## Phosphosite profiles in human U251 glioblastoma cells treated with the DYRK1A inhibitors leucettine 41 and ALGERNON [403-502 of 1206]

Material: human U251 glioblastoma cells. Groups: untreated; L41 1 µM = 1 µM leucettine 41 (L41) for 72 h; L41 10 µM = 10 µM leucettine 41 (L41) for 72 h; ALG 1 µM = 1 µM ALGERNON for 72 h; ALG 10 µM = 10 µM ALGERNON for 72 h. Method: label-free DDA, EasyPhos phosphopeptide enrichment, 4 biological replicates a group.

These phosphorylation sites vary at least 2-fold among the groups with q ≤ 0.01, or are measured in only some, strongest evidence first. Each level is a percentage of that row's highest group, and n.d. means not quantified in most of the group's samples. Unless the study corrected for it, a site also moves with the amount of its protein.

  NIFK S230 – MKI67 FHA domain-interacting nucleolar phosphoprotein [Q9BYG3] | untreated = 46, L41 1 µM = 27, L41 10 µM = n.d., ALG 1 µM = 49, ALG 10 µM = 100
  CDK14 S95 – Cyclin-dependent kinase 14 [O94921] | untreated = 55, L41 1 µM = 46, L41 10 µM = 36, ALG 1 µM = 52, ALG 10 µM = 100
  TP53BP1 S1673 – TP53-binding protein 1 [Q12888] | untreated = 49, L41 1 µM = 42, L41 10 µM = 44, ALG 1 µM = 47, ALG 10 µM = 100
  ADAM19 S802 – Disintegrin and metalloproteinase domain-containing protein 19 [Q9H013] | untreated = 56, L41 1 µM = 54, L41 10 µM = 40, ALG 1 µM = 80, ALG 10 µM = 100
  NPM1 S4 – Nucleophosmin [P06748] | untreated = 61, L41 1 µM = 33, L41 10 µM = 35, ALG 1 µM = 54, ALG 10 µM = 100
  GRB10 T422 – Growth factor receptor-bound protein 10 [Q13322] | untreated = 58, L41 1 µM = 37, L41 10 µM = 33, ALG 1 µM = 53, ALG 10 µM = 100
  NAV3 S1186 – Neuron navigator 3 [Q8IVL0] | untreated = 100, L41 1 µM = 61, L41 10 µM = 31, ALG 1 µM = 80, ALG 10 µM = 63
  ARID5B S264 – AT-rich interactive domain-containing protein 5B [Q14865] | untreated = 63, L41 1 µM = 77, L41 10 µM = 100, ALG 1 µM = 73, ALG 10 µM = 43
  RTN4 S7 – Reticulon-4 [Q9NQC3] | untreated = 51, L41 1 µM = 46, L41 10 µM = 49, ALG 1 µM = 66, ALG 10 µM = 100
  ATG9A S656 – Autophagy-related protein 9A [Q7Z3C6] | untreated = 100, L41 1 µM = 66, L41 10 µM = 37, ALG 1 µM = 89, ALG 10 µM = 86
  APPL1 S401 – DCC-interacting protein 13-alpha [Q9UKG1] | untreated = 33, L41 1 µM = 63, L41 10 µM = 100, ALG 1 µM = 44, ALG 10 µM = 41
  ANKHD1 S1670 – Ankyrin repeat and KH domain-containing protein 1 [Q8IWZ3] | untreated = 29, L41 1 µM = 35, L41 10 µM = 58, ALG 1 µM = 55, ALG 10 µM = 100
  USP20 S373 and/or T377 – Ubiquitin carboxyl-terminal hydrolase 20 [Q9Y2K6] | untreated = 100, L41 1 µM = 66, L41 10 µM = 28, ALG 1 µM = 78, ALG 10 µM = n.d.
  MKI67 S1679 – Proliferation marker protein Ki-67 [P46013] | untreated = 50, L41 1 µM = 42, L41 10 µM = 52, ALG 1 µM = 50, ALG 10 µM = 100
  LMNB2 S37 – Lamin-B2 [Q03252] | untreated = 49, L41 1 µM = 44, L41 10 µM = 53, ALG 1 µM = 52, ALG 10 µM = 100
  DST S2215 – Dystonin [Q03001] | untreated = 97, L41 1 µM = 94, L41 10 µM = 35, ALG 1 µM = 100, ALG 10 µM = 70
  CDC25B S353 – M-phase inducer phosphatase 2 [P30305] | untreated = 62, L41 1 µM = 54, L41 10 µM = 62, ALG 1 µM = 45, ALG 10 µM = 100
  SNRNP70 S410 – U1 small nuclear ribonucleoprotein 70 kDa [P08621] | untreated = 35, L41 1 µM = 67, L41 10 µM = 100, ALG 1 µM = 35, ALG 10 µM = 34
  FLNB S2478 – Filamin-B [O75369] | untreated = 48, L41 1 µM = 35, L41 10 µM = 38, ALG 1 µM = 40, ALG 10 µM = 100
  MRTFB S66 – Myocardin-related transcription factor B [Q9ULH7] | untreated = 33, L41 1 µM = 41, L41 10 µM = 42, ALG 1 µM = 100, ALG 10 µM = 47
  TMEM132A S529 – Transmembrane protein 132A [Q24JP5] | untreated = 100, L41 1 µM = 48, L41 10 µM = 29, ALG 1 µM = 71, ALG 10 µM = 47
  MKI67 S357 – Proliferation marker protein Ki-67 [P46013] | untreated = 48, L41 1 µM = 40, L41 10 µM = 56, ALG 1 µM = 52, ALG 10 µM = 100
  CHTF18 S225 – Chromosome transmission fidelity protein 18 homolog [Q8WVB6] | untreated = 41, L41 1 µM = 30, L41 10 µM = 50, ALG 1 µM = 39, ALG 10 µM = 100
  PHACTR4 S118 – Phosphatase and actin regulator 4 [Q8IZ21] | untreated = 100, L41 1 µM = 79, L41 10 µM = 67, ALG 1 µM = 78, ALG 10 µM = 43
  FTSJ3 S677 – pre-rRNA 2'-O-ribose RNA methyltransferase FTSJ3 [Q8IY81] | untreated = 44, L41 1 µM = 33, L41 10 µM = 34, ALG 1 µM = 46, ALG 10 µM = 100
  MKI67 T1963 – Proliferation marker protein Ki-67 [P46013] | untreated = 34, L41 1 µM = 40, L41 10 µM = 46, ALG 1 µM = 42, ALG 10 µM = 100
  EHD4 S459 – EH domain-containing protein 4 [Q9H223] | untreated = 57, L41 1 µM = 50, L41 10 µM = 40, ALG 1 µM = 60, ALG 10 µM = 100
  LIMA1 S362 – LIM domain and actin-binding protein 1 [Q9UHB6] | untreated = 80, L41 1 µM = 51, L41 10 µM = 42, ALG 1 µM = 71, ALG 10 µM = 100
  CSNK1A1 T321 – Casein kinase I isoform alpha [P48729] | untreated = 41, L41 1 µM = 39, L41 10 µM = 35, ALG 1 µM = 43, ALG 10 µM = 100
  PTPN12 S689 – Tyrosine-protein phosphatase non-receptor type 12 [Q05209] | untreated = 56, L41 1 µM = 46, L41 10 µM = 30, ALG 1 µM = 61, ALG 10 µM = 100
  ERCC6L S807 and/or S810 – DNA excision repair protein ERCC-6-like [Q2NKX8] | untreated = 31, L41 1 µM = 47, L41 10 µM = 57, ALG 1 µM = 27, ALG 10 µM = 100
  RSL1D1 T423 – Ribosomal L1 domain-containing protein 1 [O76021] | untreated = 50, L41 1 µM = 35, L41 10 µM = 35, ALG 1 µM = 45, ALG 10 µM = 100
  FCHO2 S488 – F-BAR domain only protein 2 [Q0JRZ9] | untreated = 100, L41 1 µM = 68, L41 10 µM = 40, ALG 1 µM = 87, ALG 10 µM = 68
  USP20 S394 – Ubiquitin carboxyl-terminal hydrolase 20 [Q9Y2K6] | untreated = 100, L41 1 µM = 55, L41 10 µM = 32, ALG 1 µM = 95, ALG 10 µM = 46
  THOP1 S16 – Thimet oligopeptidase [P52888] | untreated = 81, L41 1 µM = 100, L41 10 µM = 98, ALG 1 µM = 53, ALG 10 µM = 30
  FANCD2 S592 – Fanconi anemia group D2 protein [Q9BXW9] | untreated = 44, L41 1 µM = 65, L41 10 µM = 100, ALG 1 µM = 66, ALG 10 µM = 100
  PSMD1 T311 and/or S315 – 26S proteasome non-ATPase regulatory subunit 1 [Q99460] | untreated = 100, L41 1 µM = 92, L41 10 µM = 93, ALG 1 µM = 76, ALG 10 µM = 43
  MACF1 S7459 – Microtubule-actin cross-linking factor 1, isoforms 1/2/3/4/5 [H3BPE1] | untreated = 47, L41 1 µM = 40, L41 10 µM = 45, ALG 1 µM = 55, ALG 10 µM = 100
  EFHD2 S74 – EF-hand domain-containing protein D2 [Q96C19] | untreated = 59, L41 1 µM = 38, L41 10 µM = 38, ALG 1 µM = 47, ALG 10 µM = 100
  TOP2A S1247 – DNA topoisomerase 2-alpha [P11388] | untreated = 47, L41 1 µM = 49, L41 10 µM = 77, ALG 1 µM = 47, ALG 10 µM = 100
  RAB3IL1 S168 – Guanine nucleotide exchange factor for Rab-3A [Q8TBN0] | untreated = 58, L41 1 µM = 37, L41 10 µM = 62, ALG 1 µM = 58, ALG 10 µM = 100
  CLUH S664 – Clustered mitochondria protein homolog [O75153] | untreated = 79, L41 1 µM = 62, L41 10 µM = 45, ALG 1 µM = 85, ALG 10 µM = 100
  FAM83D S462 – Protein FAM83D [Q9H4H8] | untreated = 27, L41 1 µM = 33, L41 10 µM = 40, ALG 1 µM = 39, ALG 10 µM = 100
  HNRNPUL2 T165 – Heterogeneous nuclear ribonucleoprotein U-like protein 2 [Q1KMD3] | untreated = 77, L41 1 µM = 91, L41 10 µM = 100, ALG 1 µM = 67, ALG 10 µM = 43
  ENSA S2 – Alpha-endosulfine [O43768] | untreated = 72, L41 1 µM = 94, L41 10 µM = 100, ALG 1 µM = 72, ALG 10 µM = 41
  SRRT T544 – Serrate RNA effector molecule homolog [Q9BXP5] | untreated = 65, L41 1 µM = 83, L41 10 µM = 100, ALG 1 µM = 69, ALG 10 µM = 33
  SMTN S277 – Smoothelin [P53814] | untreated = 27, L41 1 µM = 33, L41 10 µM = 43, ALG 1 µM = 39, ALG 10 µM = 100
  LARP1 T769 – La-related protein 1 [Q6PKG0] | untreated = 50, L41 1 µM = 34, L41 10 µM = 27, ALG 1 µM = 49, ALG 10 µM = 100
  SPECC1 T142 – Cytospin-B [Q5M775] | untreated = 59, L41 1 µM = 35, L41 10 µM = 46, ALG 1 µM = 48, ALG 10 µM = 100
  TTF1 S65 – Transcription termination factor 1 [Q15361] | untreated = 42, L41 1 µM = 41, L41 10 µM = 51, ALG 1 µM = 52, ALG 10 µM = 100
  SRA1 S48 – Steroid receptor RNA activator 1 [Q9HD15] | untreated = 23, L41 1 µM = 27, L41 10 µM = n.d., ALG 1 µM = 39, ALG 10 µM = 100
  RB1 T821 – Retinoblastoma-associated protein [P06400] | untreated = 51, L41 1 µM = 44, L41 10 µM = 67, ALG 1 µM = 58, ALG 10 µM = 100
  HSP90B1 S306 – Endoplasmin [P14625] | untreated = 100, L41 1 µM = 55, L41 10 µM = 26, ALG 1 µM = 67, ALG 10 µM = 70
  COBLL1 S1121 – Cordon-bleu protein-like 1 [Q53SF7] | untreated = n.d., L41 1 µM = 24, L41 10 µM = n.d., ALG 1 µM = 44, ALG 10 µM = 100
  RIF1 S2161 – Telomere-associated protein RIF1 [Q5UIP0] | untreated = 50, L41 1 µM = 45, L41 10 µM = 58, ALG 1 µM = 51, ALG 10 µM = 100
  IFFO2 S333 – Intermediate filament family orphan 2 [Q5TF58] | untreated = 66, L41 1 µM = 52, L41 10 µM = 34, ALG 1 µM = 48, ALG 10 µM = 100
  NCOA5 S381 – Nuclear receptor coactivator 5 [Q9HCD5] | untreated = 100, L41 1 µM = 94, L41 10 µM = 64, ALG 1 µM = 70, ALG 10 µM = 44
  UBAP2 S473 – Ubiquitin-associated protein 2 [Q5T6F2] | untreated = 44, L41 1 µM = 32, L41 10 µM = 47, ALG 1 µM = 48, ALG 10 µM = 100
  RHBDF2 S113 – Inactive rhomboid protein 2 [Q6PJF5] | untreated = 100, L41 1 µM = 66, L41 10 µM = 35, ALG 1 µM = 86, ALG 10 µM = 66
  MAP7D1 S460 – MAP7 domain-containing protein 1 [Q3KQU3] | untreated = 47, L41 1 µM = 42, L41 10 µM = 53, ALG 1 µM = 53, ALG 10 µM = 100
  TNC S72 – Tenascin [P24821] | untreated = 100, L41 1 µM = 57, L41 10 µM = 36, ALG 1 µM = 59, ALG 10 µM = 42
  DNTTIP2 S117 – Deoxynucleotidyltransferase terminal-interacting protein 2 [Q5QJE6] | untreated = 48, L41 1 µM = 37, L41 10 µM = 62, ALG 1 µM = 49, ALG 10 µM = 100
  SPP1 S311 – Osteopontin [P10451] | untreated = 100, L41 1 µM = 25, L41 10 µM = n.d., ALG 1 µM = 72, ALG 10 µM = 69
  NIBAN2 S641 – Protein Niban 2 [Q96TA1] | untreated = 76, L41 1 µM = 65, L41 10 µM = 29, ALG 1 µM = 100, ALG 10 µM = 91
  ATAT1 S315 – Alpha-tubulin N-acetyltransferase 1 [Q5SQI0] | untreated = 42, L41 1 µM = 55, L41 10 µM = 100, ALG 1 µM = 44, ALG 10 µM = 45
  ERRFI1 S251 – ERBB receptor feedback inhibitor 1 [Q9UJM3] | untreated = 58, L41 1 µM = 49, L41 10 µM = 28, ALG 1 µM = 70, ALG 10 µM = 100
  CRYBG1 S489 – Beta/gamma crystallin domain-containing protein 1 [Q9Y4K1] | untreated = 45, L41 1 µM = 34, L41 10 µM = 52, ALG 1 µM = 59, ALG 10 µM = 100
  GTSE1 T485 – G2 and S phase-expressed protein 1 [Q9NYZ3] | untreated = 56, L41 1 µM = 46, L41 10 µM = 50, ALG 1 µM = 29, ALG 10 µM = 100
  NES S398 – Nestin [P48681] | untreated = 34, L41 1 µM = 29, L41 10 µM = 26, ALG 1 µM = 30, ALG 10 µM = 100
  MKI67 T1801 – Proliferation marker protein Ki-67 [P46013] | untreated = 40, L41 1 µM = 37, L41 10 µM = 50, ALG 1 µM = 42, ALG 10 µM = 100
  WAC S96 – WW domain-containing adapter protein with coiled-coil [Q9BTA9] | untreated = 51, L41 1 µM = 80, L41 10 µM = 100, ALG 1 µM = 51, ALG 10 µM = 30
  BCL9 S278 – B-cell CLL/lymphoma 9 protein [O00512] | untreated = 58, L41 1 µM = 70, L41 10 µM = 100, ALG 1 µM = 61, ALG 10 µM = 41
  ARID5B S1002 – AT-rich interactive domain-containing protein 5B [Q14865] | untreated = 43, L41 1 µM = 100, L41 10 µM = 86, ALG 1 µM = 85, ALG 10 µM = 27
  IGFBP5 S268 – Insulin-like growth factor-binding protein 5 [P24593] | untreated = 63, L41 1 µM = 32, L41 10 µM = n.d., ALG 1 µM = 100, ALG 10 µM = 58
  IRS2 S594 – Insulin receptor substrate 2 [Q9Y4H2] | untreated = 40, L41 1 µM = 47, L41 10 µM = 55, ALG 1 µM = 58, ALG 10 µM = 100
  MAP1A S1146 – Microtubule-associated protein 1A [P78559] | untreated = 100, L41 1 µM = 96, L41 10 µM = 76, ALG 1 µM = 98, ALG 10 µM = 46
  YTHDC2 S1221 – 3'-5' RNA helicase YTHDC2 [Q9H6S0] | untreated = 100, L41 1 µM = 67, L41 10 µM = 40, ALG 1 µM = 81, ALG 10 µM = 55
  MKI67 T1383 – Proliferation marker protein Ki-67 [P46013] | untreated = 45, L41 1 µM = 43, L41 10 µM = 50, ALG 1 µM = 55, ALG 10 µM = 100
  EIF2S2 T111 – Eukaryotic translation initiation factor 2 subunit 2 [P20042] | untreated = 89, L41 1 µM = 73, L41 10 µM = 48, ALG 1 µM = 79, ALG 10 µM = 100
  ARHGAP23 S623 – Rho GTPase-activating protein 23 [Q9P227] | untreated = 91, L41 1 µM = 100, L41 10 µM = 91, ALG 1 µM = 83, ALG 10 µM = 47
  DIDO1 S1040 – Death-inducer obliterator 1 [Q9BTC0] | untreated = 72, L41 1 µM = 89, L41 10 µM = 100, ALG 1 µM = 55, ALG 10 µM = 43
  SNRPC S17 – U1 small nuclear ribonucleoprotein C [P09234] | untreated = 49, L41 1 µM = 37, L41 10 µM = n.d., ALG 1 µM = 54, ALG 10 µM = 100
  SLC38A10 S685 – Solute carrier family 38 member 10 [Q9HBR0] | untreated = 100, L41 1 µM = 42, L41 10 µM = n.d., ALG 1 µM = 70, ALG 10 µM = 55
  WARS1 S467 – Tryptophan--tRNA ligase, cytoplasmic [P23381] | untreated = 69, L41 1 µM = 44, L41 10 µM = 37, ALG 1 µM = n.d., ALG 10 µM = 100
  TCEAL3 S65 – Transcription elongation factor A protein-like 3 [Q969E4] | untreated = 56, L41 1 µM = 90, L41 10 µM = 100, ALG 1 µM = 60, ALG 10 µM = 41
  KCNMA1 S982 – Calcium-activated potassium channel subunit alpha-1 [Q12791] | untreated = 63, L41 1 µM = 39, L41 10 µM = 32, ALG 1 µM = 69, ALG 10 µM = 100
  PRPF38B S481 – Pre-mRNA-splicing factor 38B [Q5VTL8] | untreated = 100, L41 1 µM = 84, L41 10 µM = 59, ALG 1 µM = 35, ALG 10 µM = 34
  EPB41L1 S466 – Band 4.1-like protein 1 [Q9H4G0] | untreated = 87, L41 1 µM = 100, L41 10 µM = 81, ALG 1 µM = 72, ALG 10 µM = 45
  NUP107 T82 – Nuclear pore complex protein Nup107 [P57740] | untreated = 45, L41 1 µM = 41, L41 10 µM = 36, ALG 1 µM = 56, ALG 10 µM = 100
  GEM S23 – GTP-binding protein GEM [P55040] | untreated = 54, L41 1 µM = n.d., L41 10 µM = 100, ALG 1 µM = 47, ALG 10 µM = 31
  TBC1D5 S558 – TBC1 domain family member 5 [Q92609] | untreated = 57, L41 1 µM = 39, L41 10 µM = 39, ALG 1 µM = 80, ALG 10 µM = 100
  IRS2 S577 – Insulin receptor substrate 2 [Q9Y4H2] | untreated = 31, L41 1 µM = 47, L41 10 µM = 52, ALG 1 µM = 52, ALG 10 µM = 100
  HNRNPUL2 S168 – Heterogeneous nuclear ribonucleoprotein U-like protein 2 [Q1KMD3] | untreated = 71, L41 1 µM = 93, L41 10 µM = 100, ALG 1 µM = 64, ALG 10 µM = 38
  NCAPD2 T1339 – Condensin complex subunit 1 [Q15021] | untreated = 38, L41 1 µM = 32, L41 10 µM = 35, ALG 1 µM = 34, ALG 10 µM = 100
  PTTG2 S165 – Securin-2 [Q9NZH5] | untreated = 43, L41 1 µM = 53, L41 10 µM = 79, ALG 1 µM = 56, ALG 10 µM = 100
  OSBPL7 S272 – Oxysterol-binding protein-related protein 7 [Q9BZF2] | untreated = 67, L41 1 µM = 83, L41 10 µM = 100, ALG 1 µM = 50, ALG 10 µM = 39
  LZTS2 S102 – Leucine zipper putative tumor suppressor 2 [Q9BRK4] | untreated = 40, L41 1 µM = 63, L41 10 µM = 100, ALG 1 µM = 50, ALG 10 µM = 54
  AIF1L S134 – Allograft inflammatory factor 1-like [Q9BQI0] | untreated = 45, L41 1 µM = 64, L41 10 µM = 87, ALG 1 µM = 61, ALG 10 µM = 100
  ACACA S23 – Acetyl-CoA carboxylase 1 [Q13085] | untreated = 94, L41 1 µM = 100, L41 10 µM = 34, ALG 1 µM = 97, ALG 10 µM = 69
  TOP2A S1106 – DNA topoisomerase 2-alpha [P11388] | untreated = 49, L41 1 µM = 55, L41 10 µM = 76, ALG 1 µM = 56, ALG 10 µM = 100